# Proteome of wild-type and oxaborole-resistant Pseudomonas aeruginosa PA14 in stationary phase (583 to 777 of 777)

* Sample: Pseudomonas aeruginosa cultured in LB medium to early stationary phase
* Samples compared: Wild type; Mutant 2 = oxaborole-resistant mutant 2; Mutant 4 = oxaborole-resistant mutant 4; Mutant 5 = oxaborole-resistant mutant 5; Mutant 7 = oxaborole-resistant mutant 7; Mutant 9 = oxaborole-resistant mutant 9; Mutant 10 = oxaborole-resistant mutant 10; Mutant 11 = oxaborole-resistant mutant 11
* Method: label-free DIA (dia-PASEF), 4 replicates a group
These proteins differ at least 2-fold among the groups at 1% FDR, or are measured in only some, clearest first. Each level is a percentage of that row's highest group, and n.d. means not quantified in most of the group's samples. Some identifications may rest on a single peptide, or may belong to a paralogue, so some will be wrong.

| Gene name | Protein name | Wild type | Mutant 2 | Mutant 4 | Mutant 5 | Mutant 7 | Mutant 9 | Mutant 10 | Mutant 11 |
| --- | --- | --- | --- | --- | --- | --- | --- | --- | --- |
| PA1944 | ATP-grasp domain-containing protein | 44 | 49 | 82 | 100 | 100 | 70 | 82 | 89 |
| PA3660 | Probable sodium/hydrogen antiporter | 46 | 50 | 79 | 75 | 80 | 58 | 79 | 100 |
| PA5318 | DUF2867 domain-containing protein | 100 | 94 | 35 | 43 | 40 | 55 | 31 | 32 |
| PA1088 | Methyltransferase domain-containing protein | 54 | 39 | 97 | 99 | 100 | 52 | 51 | 47 |
| PA5305 | DUF1318 domain-containing protein | n.d. | 31 | 100 | 56 | 47 | 48 | 38 | 37 |
| PA2607 | Sulfurtransferase complex subunit TusB | 99 | 100 | 87 | 87 | 99 | 97 | 75 | 48 |
| nirL | Siroheme decarboxylase NirL subunit | n.d. | 40 | 100 | 86 | 77 | 59 | 75 | 45 |
| nalD | NalD | 42 | 43 | 43 | 81 | 87 | 59 | 100 | 66 |
| PA0456 | Probable cold-shock protein | 36 | 53 | 93 | 94 | 93 | 70 | 100 | 88 |
| PA3402 | Multidrug resistance protein MdtA-like barrel-sandwich hybrid domain-containing protein | 46 | 55 | 82 | 100 | 97 | 65 | 87 | 98 |
| PA5396 | Membrane dipeptidase | 100 | 92 | 65 | 75 | 74 | 96 | 51 | 47 |
| PA5270 | Solute-binding protein family 3/N-terminal domain-containing protein | 33 | 46 | 40 | 68 | 80 | 59 | 65 | 100 |
| PA4093 | Thioesterase domain-containing protein | n.d. | n.d. | 32 | 100 | 96 | n.d. | 94 | 60 |
| PA0653 | OsmC family protein | n.d. | n.d. | 100 | 81 | 87 | 55 | 32 | 92 |
| rpsU | Small ribosomal subunit protein bS21 | 46 | 57 | 93 | 94 | 100 | 68 | 89 | 99 |
| PA2699 | Amidohydrolase 3 domain-containing protein | 100 | 96 | 81 | 94 | 85 | 87 | 43 | 61 |
| aroK | Shikimate kinase | 43 | 61 | 99 | 96 | 100 | 56 | 81 | 95 |
| PA2662 | Short-chain dehydrogenase | 90 | 100 | 70 | 48 | 53 | 89 | 54 | 52 |
| PA0544 | Calcineurin-like phosphoesterase domain-containing protein | 77 | 49 | 100 | 97 | 92 | 73 | 80 | 83 |
| fliO | Flagellar protein FliO | 45 | 45 | 95 | 73 | 76 | 51 | 100 | 100 |
| PA4831 | Probable transcriptional regulator | 54 | 49 | 70 | 75 | 80 | 69 | 85 | 100 |
| PA1204 | NAD(P)H-dependent FMN reductase PA1204 | 47 | 60 | 87 | 100 | 88 | 65 | 87 | 90 |
| bolA | Morphogene protein BolA | 73 | 65 | n.d. | 43 | 42 | 100 | 45 | 35 |
| PA1041 | Probable outer membrane protein | 44 | 46 | 83 | 94 | 100 | 59 | 46 | n.d. |
| PA1759 | Probable transcriptional regulator | 48 | 65 | 79 | 79 | 84 | 69 | 73 | 100 |
| PA4948 | tRNA threonylcarbamoyladenosine biosynthesis protein TsaE | 43 | 66 | 99 | 92 | 95 | 79 | 83 | 100 |
| PA1675 | Smr domain-containing protein | 56 | 47 | 43 | 61 | 64 | 59 | 100 | 81 |
| PA0335 | Histidinol-phosphatase | 43 | 65 | 78 | 90 | 84 | 61 | 91 | 100 |
| PA2815 | Acyl-coenzyme A dehydrogenase | 100 | 75 | 73 | 76 | 70 | 62 | 45 | 50 |
| PA0941 | Thioredoxin-like fold domain-containing protein | 47 | 65 | 100 | 90 | 81 | 47 | 52 | 75 |
| ybeY | Endoribonuclease YbeY | 100 | 88 | 46 | 37 | 37 | 80 | 62 | 35 |
| arnB | UDP-4-amino-4-deoxy-L-arabinose--oxoglutarate aminotransferase | 82 | 75 | 46 | 52 | 57 | 77 | 83 | 100 |
| PA1287 | Glutathione peroxidase | 95 | 100 | 72 | 80 | 51 | 83 | 49 | 41 |
| PA0012 | PilZ domain-containing protein | 59 | 92 | n.d. | 29 | n.d. | 41 | 100 | 41 |
| PA1809 | Probable permease of ABC transporter | 41 | 54 | 100 | 86 | 91 | 72 | 83 | 86 |
| PA2523 | Probable two-component response regulator | 52 | 43 | 73 | 70 | 77 | 50 | 100 | 78 |
| PA2414 | L-sorbosone dehydrogenase | 100 | 71 | 60 | 54 | 53 | 64 | 31 | n.d. |
| napC | Cytochrome c-type protein | 85 | 85 | 99 | 72 | 100 | 87 | 41 | 66 |
| PA2867 | Probable chemotaxis transducer | 63 | 48 | 37 | 45 | 53 | 65 | 100 | 63 |
| PA2895 | Anti-sigma factor SbrR | 56 | 61 | 54 | 65 | 63 | 45 | 61 | 100 |
| PA0641 | Probable bacteriophage protein | 44 | 37 | 48 | 78 | 57 | 72 | 89 | 100 |
| PA3076 | PET hydrolase-like domain-containing protein | 96 | 100 | 77 | 66 | 62 | 72 | 42 | 56 |
| PA5519 | HotDog ACOT-type domain-containing protein | 61 | 53 | 44 | 47 | 52 | 58 | 73 | 100 |
| PA2759 | Lipoprotein | n.d. | n.d. | 65 | 50 | 67 | n.d. | 34 | 100 |
| mraZ | Transcriptional regulator MraZ | 35 | n.d. | 100 | 90 | 83 | 49 | 74 | 85 |
| birA | Bifunctional ligase/repressor BirA | 55 | 41 | 91 | 90 | 100 | 50 | 70 | 74 |
| PA5115 | Methyltransferase domain-containing protein | 100 | 77 | 61 | 57 | 73 | 72 | 41 | 41 |
| PA1830 | SCP2 domain-containing protein | 100 | 79 | 62 | 65 | 66 | 79 | 56 | 47 |
| trxB2 | Thioredoxin reductase | 100 | 84 | 62 | 60 | 50 | 71 | 50 | 54 |
| nirD | Siroheme decarboxylase NirD subunit | 90 | 100 | 77 | 65 | 76 | 78 | 39 | 52 |
| PA2066 | DUF218 domain-containing protein | 96 | 100 | 59 | 57 | 74 | 89 | 47 | n.d. |
| rpmE2 | Large ribosomal subunit protein bL31B | n.d. | n.d. | n.d. | 35 | n.d. | n.d. | 100 | 57 |
| pilZ | Type 4 fimbrial biogenesis protein PilZ | 38 | 51 | 100 | 84 | 87 | 65 | 80 | 92 |
| murB | UDP-N-acetylenolpyruvoylglucosamine reductase | 100 | 92 | 66 | 56 | 67 | 87 | 58 | 47 |
| PA1096 | Flagellar protein FliT | 47 | 45 | 67 | 79 | 87 | 49 | 100 | 93 |
| rluC | Ribosomal large subunit pseudouridine synthase C | 48 | 58 | 78 | 64 | 73 | 60 | 100 | 95 |
| PA4371 | Cytochrome c domain-containing protein | n.d. | n.d. | 45 | 59 | 61 | 59 | 59 | 100 |
| PA1860 | Class I SAM-dependent methyltransferase | 75 | 63 | 100 | 70 | 74 | 74 | 31 | 38 |
| ohr | Organic hydroperoxide resistance protein | 68 | 67 | 89 | 79 | 90 | 39 | 100 | 87 |
| codB | Cytosine permease | n.d. | n.d. | 46 | 55 | 54 | 34 | 61 | 100 |
| cyoB | Cytochrome bo(3) ubiquinol oxidase subunit 1 | n.d. | n.d. | 45 | 57 | 55 | n.d. | 100 | 67 |
| PA4118 | Periplasmic protein-like protein | n.d. | n.d. | 72 | 71 | 74 | 45 | 65 | 100 |
| PA4497 | Tripeptide-binding protein | 93 | 100 | 77 | 61 | 65 | 83 | 45 | 52 |
| eutB | Ethanolamine ammonia-lyase large subunit | 90 | 88 | 71 | 74 | 73 | 100 | 54 | 48 |
| pitA | L-methionine sulfoximine/L-methionine sulfone acetyltransferase | 100 | 76 | 75 | 71 | 87 | 80 | 33 | 41 |
| fpvR | FpvR | 46 | 59 | 100 | 79 | 82 | 59 | 82 | 85 |
| PA2108 | Probable decarboxylase | 100 | 93 | 48 | 51 | 60 | 83 | 33 | 42 |
| PA1565 | Probable oxidoreductase | 63 | 100 | 41 | 46 | 39 | 98 | 98 | 48 |
| PA0116 | HTH hxlR-type domain-containing protein | 45 | 51 | 78 | 47 | 65 | 50 | 81 | 100 |
| rlmH | Ribosomal RNA large subunit methyltransferase H | 48 | 52 | 66 | 65 | 72 | 66 | 100 | 75 |
| PA0862 | TenA family transcriptional regulator | 100 | 84 | 73 | 74 | 78 | 85 | 58 | 45 |
| PA3748 | HlyC/CorC family transporter | 100 | 98 | 62 | 64 | 68 | 81 | 58 | 43 |
| PA0007 | Cytochrome c domain-containing protein | 90 | 100 | 74 | 59 | 75 | 91 | 41 | 57 |
| PA4645 | Probable purine/pyrimidine phosphoribosyl transferase | 41 | 44 | 51 | 53 | 53 | 46 | 100 | 68 |
| rmlD | dTDP-4-dehydrorhamnose reductase | 100 | 71 | 43 | 59 | 69 | 66 | 53 | 55 |
| nosL | NosL protein | 74 | 85 | 100 | 89 | 85 | 67 | 49 | 47 |
| PA0339 | NRDE family protein | 50 | 50 | 100 | 86 | 93 | 59 | 76 | 81 |
| PA0167 | Probable transcriptional regulator | 52 | 45 | 77 | 64 | 67 | 48 | 75 | 100 |
| PA1157 | Probable two-component response regulator | 100 | 98 | 71 | 77 | 66 | 96 | 54 | 50 |
| dctA2 | C4-dicarboxylate transport protein 2 | 73 | 64 | 44 | 45 | 46 | 70 | 91 | 100 |
| fabF2 | 3-oxoacyl-[acyl-carrier-protein] synthase 2 | n.d. | 40 | 72 | 74 | 84 | 58 | 70 | 100 |
| PA2477 | Probable thiol:disulfide interchange protein | 46 | 50 | 77 | 80 | 99 | 64 | 79 | 100 |
| PA3825 | cyclic-guanylate-specific phosphodiesterase | 100 | 92 | 61 | 51 | 61 | 63 | 50 | 43 |
| ilvH | Acetolactate synthase small subunit | 58 | 60 | 50 | 63 | 59 | 81 | 81 | 100 |
| PA5299 | Acetyl-CoA hydrolase/transferase C-terminal domain-containing protein | 86 | 100 | 71 | 71 | 66 | 75 | 44 | 39 |
| PA4058 | Lipoprotein | 100 | 76 | 49 | 49 | 63 | 86 | 68 | 69 |
| soxR | Redox-sensitive transcriptional activator SoxR | 46 | 52 | 71 | 77 | 86 | 60 | 75 | 100 |
| tatB | Sec-independent protein translocase protein TatB | 99 | 86 | 55 | 91 | 62 | 100 | 75 | 45 |
| PA1730 | Circularly permuted ATP-grasp type 2 domain-containing protein | 100 | 71 | 68 | 71 | 71 | 80 | 50 | 56 |
| ftsI | Peptidoglycan D,D-transpeptidase FtsI | 61 | 50 | 70 | 68 | 77 | 49 | 92 | 100 |
| ppiC2 | Peptidyl-prolyl cis-trans isomerase C | 100 | 100 | 69 | 80 | 74 | 87 | 49 | 52 |
| PA4278 | SPOR domain-containing protein | 100 | 92 | 66 | 59 | 65 | 89 | 50 | 41 |
| tssA1 | Type VI secretion system component TssA1 | n.d. | 47 | n.d. | 59 | 57 | 68 | 100 | 61 |
| carA | Carbamoyl phosphate synthase small chain | 100 | 74 | 53 | 49 | 43 | 72 | 59 | 56 |
| PA1626 | Probable major facilitator superfamily (MFS) transporter | 52 | 41 | 99 | 99 | 85 | 74 | 100 | 98 |
| PA1749 | N-acetyltransferase domain-containing protein | 85 | 100 | 92 | 74 | 72 | 83 | 40 | 58 |
| PA3732 | DUF2170 family protein | 62 | 54 | 43 | 50 | 65 | 76 | 100 | 83 |
| folK | 2-amino-4-hydroxy-6-hydroxymethyldihydropteridine pyrophosphokinase | n.d. | 42 | 100 | 81 | 86 | 47 | 81 | 100 |
| rsmA | Ribosomal RNA small subunit methyltransferase A | 48 | 58 | 83 | 95 | 89 | 74 | 96 | 100 |
| wspD | CheW-like domain-containing protein | 44 | 61 | 95 | 94 | 100 | 89 | 72 | 71 |
| hemH | Ferrochelatase | 100 | 84 | 93 | 69 | 68 | 72 | 42 | 47 |
| PA4431 | Ubiquinol-cytochrome c reductase iron-sulfur subunit | 100 | 68 | 40 | 51 | 49 | 70 | 38 | 44 |
| PA1578 | Transmembrane protein | 100 | 80 | 68 | 73 | 60 | 93 | n.d. | 41 |
| PA3435 | Uncharacterized protein PA3435 | 40 | 61 | 100 | 84 | 79 | 52 | 67 | 81 |
| PA4022 | Probable aldehyde dehydrogenase | 93 | 100 | 88 | 94 | 92 | 85 | 47 | 51 |
| PA3189 | Probable permease of ABC sugar transporter | 51 | n.d. | 47 | 38 | 52 | 44 | 38 | 100 |
| rnpA | Ribonuclease P protein component | 49 | 49 | 42 | 51 | 55 | 56 | 94 | 100 |
| PA1934 | DUF4354 family protein | 50 | 45 | 69 | 100 | 96 | 81 | 89 | 54 |
| PA4928 | UPF0313 protein PA4928 | 100 | 80 | 47 | 64 | 64 | 91 | 89 | 80 |
| yfiR | Negative regulator YfiR | 91 | 95 | 65 | 65 | 76 | 100 | 48 | 79 |
| PA5186 | Probable iron-containing alcohol dehydrogenase | 53 | 43 | 65 | 100 | 87 | 49 | 64 | 52 |
| PA4624 | POTRA domain-containing protein | 100 | 100 | 45 | n.d. | n.d. | 84 | 88 | n.d. |
| fliN | Flagellar motor switch protein FliN | 45 | 48 | 64 | 89 | 78 | 62 | 100 | 90 |
| PA3211 | Intermembrane phospholipid transport system permease protein MlaE | 91 | 64 | 53 | 47 | 44 | 72 | 67 | 100 |
| PA3255 | Phosphoserine phosphatase | 100 | 82 | 67 | 87 | 85 | 84 | 42 | 50 |
| PA0383 | DUF1329 domain-containing protein | n.d. | 100 | 69 | n.d. | 41 | 68 | n.d. | n.d. |
| PA2173 | DUF2892 domain-containing protein | 100 | 89 | 76 | 73 | 82 | 76 | 47 | 54 |
| psrA | Transcriptional regulator PsrA | 48 | 45 | 100 | 76 | 62 | 55 | 75 | 84 |
| PA2024 | Uncharacterized protein PA2024 | 79 | 66 | 88 | 100 | 87 | 76 | 42 | 86 |
| speD | S-adenosylmethionine decarboxylase proenzyme | 48 | 52 | 84 | 84 | 78 | 59 | 100 | 90 |
| fabZ | 3-hydroxyacyl-[acyl-carrier-protein] dehydratase FabZ | 58 | 42 | 44 | 64 | 73 | 75 | 100 | 76 |
| PA3206 | histidine kinase | 60 | 69 | 92 | 76 | 80 | 49 | 79 | 100 |
| PA2572 | Probable two-component response regulator | 45 | 64 | 82 | 96 | 100 | 62 | 53 | 66 |
| rsmC | Ribosomal RNA small subunit methyltransferase C | n.d. | 68 | 75 | 75 | 73 | 49 | 94 | 100 |
| PA0906 | Probable transcriptional regulator | 100 | 73 | 50 | 55 | 53 | 70 | 76 | 60 |
| sdaA | L-serine dehydratase | 56 | 49 | 85 | 86 | 100 | 54 | 60 | 75 |
| murI | Glutamate racemase | 47 | 57 | 85 | 80 | 100 | 74 | 96 | 98 |
| PA0319 | DNA-binding protein | 50 | 60 | 64 | 70 | 76 | 70 | 91 | 100 |
| ruvA | Holliday junction branch migration complex subunit RuvA | 95 | 83 | 54 | 40 | 50 | 100 | 59 | 48 |
| PA0491 | Probable transcriptional regulator | 43 | 44 | 61 | 66 | 74 | 45 | 78 | 100 |
| PA1113 | Probable ATP-binding/permease fusion ABC transporter | 41 | 38 | 100 | 84 | 90 | 48 | 83 | 89 |
| PA2005 | Probable transcriptional regulator | 48 | 51 | 63 | 96 | 100 | 72 | 68 | 100 |
| hemD | Uroporphyrinogen-III synthase | 100 | 94 | 57 | 54 | 68 | 79 | 45 | 62 |
| xpt | Xanthine phosphoribosyltransferase | 50 | 59 | 98 | 100 | 86 | 60 | 85 | 97 |
| glcC | Transcriptional regulator GlcC | 100 | 78 | 67 | 51 | 83 | 84 | 56 | 43 |
| cobB | Hydrogenobyrinate a,c-diamide synthase | 39 | 63 | 57 | 44 | 51 | 50 | 100 | 93 |
| nhaP | Na(+)/H(+) antiporter NhaP | 83 | 76 | 45 | 57 | 70 | 100 | 100 | 56 |
| popB | Translocator protein PopB | 75 | 90 | n.d. | n.d. | n.d. | 100 | 56 | 48 |
| PA2601 | Probable transcriptional regulator | 46 | 43 | 91 | 80 | 89 | 64 | 100 | 76 |
| PA0781 | TonB-dependent receptor | 77 | 100 | 51 | 43 | 48 | 60 | 76 | 64 |
| PA4112 | histidine kinase | 100 | 91 | 65 | 64 | 75 | 96 | 83 | 48 |
| ddlA | D-alanine--D-alanine ligase A | 44 | 61 | 88 | 99 | 100 | 74 | 89 | 86 |
| cds1 | L-cysteine desulfhydrase Cds1 | 100 | 76 | 53 | 69 | 58 | 91 | 79 | 50 |
| PA5075 | Probable permease of ABC transporter | 70 | 47 | 62 | 72 | 78 | 99 | 100 | 61 |
| pdhA | Pyruvate dehydrogenase E1 component subunit alpha | 73 | 84 | 100 | 84 | 86 | 82 | 46 | 53 |
| PA1943 | N-acetyltransferase domain-containing protein | 80 | 78 | 69 | 100 | 97 | 80 | 67 | 46 |
| aroP1 | Aromatic amino acid transport protein AroP | 41 | 62 | 77 | 70 | 70 | 67 | 97 | 100 |
| PA5430 | Sulphur transport domain-containing protein | n.d. | n.d. | 43 | 44 | n.d. | n.d. | 100 | 89 |
| dnaB | Replicative DNA helicase | 100 | 86 | 51 | 45 | 53 | 67 | 62 | 45 |
| PA1063 | Uncharacterized protein | 100 | 87 | 65 | 55 | 44 | 100 | 66 | n.d. |
| PA3123 | RidA family protein | 100 | 85 | 50 | 64 | 70 | 94 | 65 | 48 |
| aotQ | Arginine/ornithine transport protein AotQ | n.d. | n.d. | 53 | 44 | n.d. | n.d. | 76 | 100 |
| PA3839 | Probable sodium:sulfate symporter | 67 | 66 | 40 | 58 | 66 | 68 | 100 | 70 |
| PA4734 | ER-bound oxygenase mpaB/mpaB'/Rubber oxygenase catalytic domain-containing protein | 75 | 45 | 56 | 64 | 71 | 63 | 80 | 100 |
| betC | Choline sulfatase | 91 | 100 | 70 | 61 | 72 | 71 | 55 | 45 |
| PA3423 | Probable transcriptional regulator | 75 | 100 | 61 | 68 | 65 | 79 | 45 | 43 |
| pchB | Isochorismate pyruvate lyase | 81 | 70 | 93 | 100 | 93 | 45 | 48 | 74 |
| PA0620 | Probable bacteriophage protein | 64 | 70 | 50 | n.d. | 48 | 68 | 82 | 100 |
| pppA | protein-serine/threonine phosphatase | 98 | 100 | 49 | 48 | 48 | 66 | 81 | 60 |
| PA3027 | Probable transcriptional regulator | 49 | 69 | 79 | 76 | 56 | 69 | 64 | 100 |
| mtnD | Acireductone dioxygenase | 44 | 58 | 80 | 100 | 92 | 60 | 62 | 68 |
| PA0747 | Probable aldehyde dehydrogenase | 73 | 90 | 92 | 100 | 95 | 85 | 49 | 57 |
| ftsL | Cell division protein FtsL | 59 | 100 | 47 | 55 | 62 | 73 | 61 | 57 |
| PA1627 | Pyruvate dehydrogenase complex repressor | 100 | 74 | 49 | 54 | 56 | 70 | 51 | 53 |
| atuH | Very-long chain acyl-CoA synthetase | 59 | 61 | 44 | 46 | 48 | 62 | 72 | 100 |
| thrB | Homoserine kinase | 47 | 64 | 74 | 74 | 82 | 51 | 94 | 100 |
| lap | Aminopeptidase | 100 | 75 | 43 | 54 | 55 | 74 | 54 | 50 |
| PA0377 | Transmembrane protein | n.d. | n.d. | 75 | 79 | 100 | n.d. | 43 | 68 |
| PA1305 | MFS transporter | n.d. | n.d. | 66 | 58 | 48 | 100 | 59 | 60 |
| PA3094 | Probable transcriptional regulator | 53 | 49 | 84 | 78 | 73 | 52 | 69 | 100 |
| pchG | Pyochelin biosynthetic protein PchG | 71 | 62 | 74 | 100 | 100 | 44 | 43 | 77 |
| ureB | Urease subunit beta | 66 | 78 | 94 | 94 | 100 | 75 | 48 | 45 |
| PA2127 | Phosphoadenosine phosphosulphate reductase domain-containing protein | 92 | 80 | 45 | 56 | 64 | 79 | 100 | 88 |
| PA5455 | Glycosyltransferase | 58 | 47 | 50 | 63 | 65 | 70 | 100 | 93 |
| xcpR | Type II secretion system protein E | 70 | 48 | 86 | 88 | 98 | 54 | 83 | 100 |
| fadD2 | Long-chain-fatty-acid--CoA ligase | 100 | 86 | 72 | 91 | 70 | 62 | 47 | 60 |
| PA1680 | Serine aminopeptidase S33 domain-containing protein | 48 | 59 | 100 | 85 | 71 | 57 | 91 | 94 |
| PA4318 | RDD domain-containing protein | 58 | 56 | 46 | 61 | 54 | 79 | 100 | 56 |
| PA5391 | DUF1028 domain-containing protein | n.d. | n.d. | 68 | 51 | 63 | n.d. | 46 | 100 |
| bkdA2 | 2-oxoisovalerate dehydrogenase subunit beta | 79 | 100 | 50 | 65 | 55 | 75 | 71 | 54 |
| PA1050 | CdaR family transcriptional regulator | 79 | 100 | 49 | 45 | 51 | 72 | 56 | 65 |
| phaD | Poly(3-hydroxyalkanoic acid) depolymerase | 100 | 58 | 87 | 65 | 62 | 67 | 52 | 46 |
| PA3564 | Uncharacterized protein | 92 | 100 | 78 | 48 | 53 | 77 | 63 | 84 |
| PA3413 | YebG family protein | 64 | 52 | 97 | 71 | 50 | 99 | 88 | 100 |
| PA5437 | Probable transcriptional regulator | 74 | 100 | 58 | 60 | 71 | 71 | 92 | 47 |
| PA4222 | Probable ATP-binding component of ABC transporter | n.d. | n.d. | 36 | 35 | 42 | n.d. | 100 | 57 |
| maeA | NAD-dependent malic enzyme | 64 | 61 | 95 | 93 | 95 | 48 | 100 | 87 |
| xdhA | Xanthine dehydrogenase | 100 | 81 | 47 | n.d. | 49 | 76 | 71 | 64 |
| PA4396 | Probable two-component response regulator | n.d. | 49 | 91 | 100 | 97 | 67 | 71 | 74 |
| ubiA | 4-hydroxybenzoate octaprenyltransferase | 48 | 71 | 87 | 99 | 100 | 85 | 49 | 96 |
| rimI | [Ribosomal protein bS18]-alanine N-acetyltransferase | 72 | 66 | 100 | 81 | 77 | 60 | 76 | 49 |
| PA4184 | Probable transcriptional regulator | n.d. | 49 | 59 | 64 | 82 | 78 | 100 | 89 |
| hutU | Urocanate hydratase | 79 | 73 | 96 | 94 | 100 | 73 | 53 | 49 |
| tolR | Tol-Pal system protein TolR | 90 | 52 | 64 | 65 | 49 | 100 | 54 | 63 |
| dusC | tRNA-dihydrouridine(16) synthase | n.d. | 100 | n.d. | 73 | 74 | 96 | 84 | 77 |